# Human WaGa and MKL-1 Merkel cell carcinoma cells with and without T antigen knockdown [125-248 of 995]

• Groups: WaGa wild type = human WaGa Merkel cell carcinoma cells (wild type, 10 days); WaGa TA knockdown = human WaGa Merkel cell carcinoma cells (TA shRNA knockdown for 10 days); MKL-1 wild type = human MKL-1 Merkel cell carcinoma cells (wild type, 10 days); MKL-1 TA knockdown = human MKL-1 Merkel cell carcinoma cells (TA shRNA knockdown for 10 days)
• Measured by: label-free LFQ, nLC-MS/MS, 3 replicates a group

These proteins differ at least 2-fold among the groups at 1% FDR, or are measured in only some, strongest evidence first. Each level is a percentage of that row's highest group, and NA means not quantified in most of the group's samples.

gene,protein_id,protein_name,WaGa wild type,WaGa TA knockdown,MKL-1 wild type,MKL-1 TA knockdown
SYT1,P21579,Synaptotagmin-1,59,100,31,28
ACADSB,P45954,"Short/branched chain specific acyl-CoA dehydrogenase, mitochondrial",47,100,16,20
ASS1,P00966,Argininosuccinate synthase,82,100,47,24
RASA4/RASA4B,O43374,Ras GTPase-activating protein 4,23,100,19,31
IPO7,O95373,Importin-7,99,27,100,69
CDKN2C,P42773,Cyclin-dependent kinase 4 inhibitor C,33,20,88,100
SLC29A1,Q99808,Equilibrative nucleoside transporter 1,80,100,50,26
DDAH2,O95865,Putative hydrolase DDAH2,100,44,27,20
LSS,P48449,Lanosterol synthase,39,29,100,81
NT5DC3,Q86UY8,5'-nucleotidase domain-containing protein 3,68,100,43,30
TBCD,Q9BTW9,Tubulin-specific chaperone D,66,29,100,93
SKIC3,Q6PGP7,Superkiller complex protein 3,24,33,97,100
SMC4,Q9NTJ3,Structural maintenance of chromosomes protein 4,100,19,78,76
PDHX,O00330,"Pyruvate dehydrogenase protein X component, mitochondrial",76,100,46,24
CORO1C,Q9ULV4,Coronin-1C,31,21,96,100
CA9,Q16790,Carbonic anhydrase 9,24,20,54,100
HEBP2,Q9Y5Z4,Heme-binding protein 2,62,100,27,35
PCBP3,P57721,Poly(rC)-binding protein 3,81,100,30,28
SH3GLB2,Q9NR46,Endophilin-B2,35,27,78,100
CORO1B,Q9BR76,Coronin-1B,29,22,94,100
HSPA1B/HSPA1A,P0DMV9,Heat shock 70 kDa protein 1B,80,100,44,34
GPX1,P07203,Glutathione peroxidase 1,28,100,25,18
MYO1C,O00159,Unconventional myosin-Ic,28,45,94,100
ABHD16A,O95870,Phosphatidylserine lipase ABHD16A,64,100,26,27
CHD1L,Q86WJ1,Chromodomain-helicase-DNA-binding protein 1-like,23,22,49,100
PRKCA,P17252,Protein kinase C alpha type,21,37,75,100
DDX55,Q8NHQ9,ATP-dependent RNA helicase DDX55,24,23,79,100
PRRC1,Q96M27,Protein PRRC1,26,19,100,67
SNAP25,P60880,Synaptosomal-associated protein 25,76,100,16,29
AGPAT2,O15120,1-acyl-sn-glycerol-3-phosphate acyltransferase beta,27,45,97,100
RELL1,Q8IUW5,RELT-like protein 1,100,17,12,13
RPS6KB1,P23443,Ribosomal protein S6 kinase beta-1,29,23,81,100
POLD2,P49005,DNA polymerase delta subunit 2,51,20,69,100
MYH9,P35579,Myosin-9,63,32,100,81
PSAT1,Q9Y617,Phosphoserine aminotransferase,66,32,100,67
CRABP1,P29762,Cellular retinoic acid-binding protein 1,72,27,69,100
NDRG1,Q92597,Protein NDRG1,19,100,18,40
UGT8,Q16880,2-hydroxyacylsphingosine 1-beta-galactosyltransferase,28,17,100,45
EML2,O95834,Echinoderm microtubule-associated protein-like 2,84,100,35,25
BLVRA,P53004,Biliverdin reductase A,27,34,100,88
RAB3A,P20336,Ras-related protein Rab-3A,70,100,29,28
PDP1,Q9P0J1,"[Pyruvate dehydrogenase [acetyl-transferring]]-phosphatase 1, mitochondrial",87,100,21,24
SFN,P31947,14-3-3 protein sigma,100,31,NA,NA
DHRS4,Q9BTZ2,Dehydrogenase/reductase SDR family member 4,82,100,34,24
HMGCS1,Q01581,"Hydroxymethylglutaryl-CoA synthase, cytoplasmic",100,54,31,29
KPNA2,P52292,Importin subunit alpha-1,100,20,97,48
TPP2,P29144,Tripeptidyl-peptidase 2,64,35,97,100
P3H1,Q32P28,Prolyl 3-hydroxylase 1,37,25,100,69
SLC25A40,Q8TBP6,Mitochondrial glutathione transporter SLC25A40,66,26,100,92
HSD17B4,P51659,Peroxisomal multifunctional enzyme type 2,38,32,100,86
NENF,Q9UMX5,Neudesin,35,26,100,52
TGOLN2,O43493,Trans-Golgi network integral membrane protein 2,100,89,19,17
CD81,P60033,CD81 antigen,100,56,21,NA
LMNA,P02545,Prelamin-A/C,59,100,27,31
VAT1,Q99536,Synaptic vesicle membrane protein VAT-1 homolog,96,100,37,36
RIF1,Q5UIP0,Telomere-associated protein RIF1,72,31,100,97
MYL6,P60660,Myosin light polypeptide 6,56,34,100,94
ARHGEF7,Q14155,Rho guanine nucleotide exchange factor 7,20,22,66,100
ECHS1,P30084,"Enoyl-CoA hydratase, mitochondrial",61,100,33,39
STMN1,P16949,Stathmin,100,35,98,86
LPCAT3,Q6P1A2,Lysophospholipid acyltransferase 5,94,100,33,33
CAND2,O75155,Cullin-associated NEDD8-dissociated protein 2,42,33,100,84
FLNB,O75369,Filamin-B,61,34,100,74
MICAL1,Q8TDZ2,[F-actin]-monooxygenase MICAL1,30,27,100,78
TAC3,Q9UHF0,Tachykinin-3,31,100,NA,NA
MDK,P21741,Midkine,31,19,100,47
CASZ1,Q86V15,Zinc finger protein castor homolog 1,100,98,23,32
PREP,P48147,Prolyl endopeptidase,53,100,35,33
CTPS1,P17812,CTP synthase 1,68,35,100,92
PLOD3,O60568,Multifunctional procollagen lysine hydroxylase and glycosyltransferase LH3,100,43,40,24
CYB5R1,Q9UHQ9,NADH-cytochrome b5 reductase 1,39,100,35,44
MYL12A/MYL12B/MYL9,P19105,Myosin regulatory light chain 12A,56,34,100,93
DNAJC5,Q9H3Z4,DnaJ homolog subfamily C member 5,100,85,22,16
APRT,P07741,Adenine phosphoribosyltransferase,30,53,79,100
LGALS3BP,Q08380,Galectin-3-binding protein,32,59,100,94
VAMP2,P63027,Vesicle-associated membrane protein 2,100,98,29,26
ATP2B2,Q01814,Plasma membrane calcium-transporting ATPase 2,39,100,28,30
SDF4,Q9BRK5,45 kDa calcium-binding protein,100,75,19,22
MRPS18B,Q9Y676,Small ribosomal subunit protein mS40,100,91,41,26
AK3,Q9UIJ7,"GTP:AMP phosphotransferase AK3, mitochondrial",66,100,39,36
H3C15,Q71DI3,Histone H3.2,NA,16,100,56
PGM1,P36871,Phosphoglucomutase-1,34,44,80,100
HEBP1,Q9NRV9,Heme-binding protein 1,21,NA,72,100
PPT1,P50897,Palmitoyl-protein thioesterase 1,53,100,29,39
TMA16,Q96EY4,Translation machinery-associated protein 16,54,30,98,100
SLC39A7,Q92504,Zinc transporter SLC39A7,NA,100,51,17
EZR,P15311,Ezrin,100,90,46,38
LNPEP,Q9UIQ6,Leucyl-cystinyl aminopeptidase,28,32,100,78
ANXA4,P09525,Annexin A4,100,57,28,NA
LETMD1,Q6P1Q0,LETM1 domain-containing protein 1,44,100,27,24
DDX47,Q9H0S4,Probable ATP-dependent RNA helicase DDX47,46,30,73,100
NHERF1,O14745,Na(+)/H(+) exchange regulatory cofactor NHE-RF1,32,34,59,100
TMEM106B,Q9NUM4,Transmembrane protein 106B,45,100,34,22
SRI,P30626,Sorcin,38,35,89,100
SPTBN2,O15020,"Spectrin beta chain, non-erythrocytic 2",48,100,35,46
SRGAP1,Q7Z6B7,SLIT-ROBO Rho GTPase-activating protein 1,39,29,89,100
ARMT1,Q9H993,Damage-control phosphatase ARMT1,60,100,30,31
KYAT1,Q16773,Kynurenine--oxoglutarate transaminase 1,25,NA,100,69
IQGAP1,P46940,Ras GTPase-activating-like protein IQGAP1,76,40,100,87
ENPP4,Q9Y6X5,Bis(5'-adenosyl)-triphosphatase ENPP4,59,100,50,25
FLYWCH2,Q96CP2,FLYWCH family member 2,86,100,25,47
UBE2O,Q9C0C9,(E3-independent) E2 ubiquitin-conjugating enzyme,41,38,100,88
TIMM29,Q9BSF4,Mitochondrial import inner membrane translocase subunit Tim29,100,97,32,29
GABARAPL2,P60520,Gamma-aminobutyric acid receptor-associated protein-like 2,68,25,100,65
SARS1,P49591,"Serine--tRNA ligase, cytoplasmic",53,41,100,91
DCPS,Q96C86,m7GpppX diphosphatase,61,100,36,37
NIP7,Q9Y221,60S ribosome subunit biogenesis protein NIP7 homolog,35,29,100,83
DDX24,Q9GZR7,ATP-dependent RNA helicase DDX24,100,71,28,33
FN3KRP,Q9HA64,Ketosamine-3-kinase,36,36,89,100
TIMM9,Q9Y5J7,Mitochondrial import inner membrane translocase subunit Tim9,100,72,33,23
MOV10,Q9HCE1,Helicase MOV-10,46,35,82,100
KRT8,P05787,"Keratin, type II cytoskeletal 8",66,100,40,35
NME2,P22392,Nucleoside diphosphate kinase B,44,39,100,95
TMEM205,Q6UW68,Transmembrane protein 205,100,68,35,28
NT5C,Q8TCD5,"5'(3')-deoxyribonucleotidase, cytosolic type",28,41,87,100
PPM1E,Q8WY54,Protein phosphatase 1E,60,27,100,65
PRDX4,Q13162,Peroxiredoxin-4,82,40,100,75
ATOH1,Q92858,Transcription factor ATOH1,25,30,55,100
MAP7D2,Q96T17,MAP7 domain-containing protein 2,28,35,47,100
PHGDH,O43175,D-3-phosphoglycerate dehydrogenase,59,40,99,100
NIPSNAP3A,Q9UFN0,Protein NipSnap homolog 3A,66,100,62,26
STUB1,Q9UNE7,E3 ubiquitin-protein ligase CHIP,67,100,34,32
UBA6,A0AVT1,Ubiquitin-like modifier-activating enzyme 6,55,42,96,100
GSTP1,P09211,Glutathione S-transferase P,69,100,41,38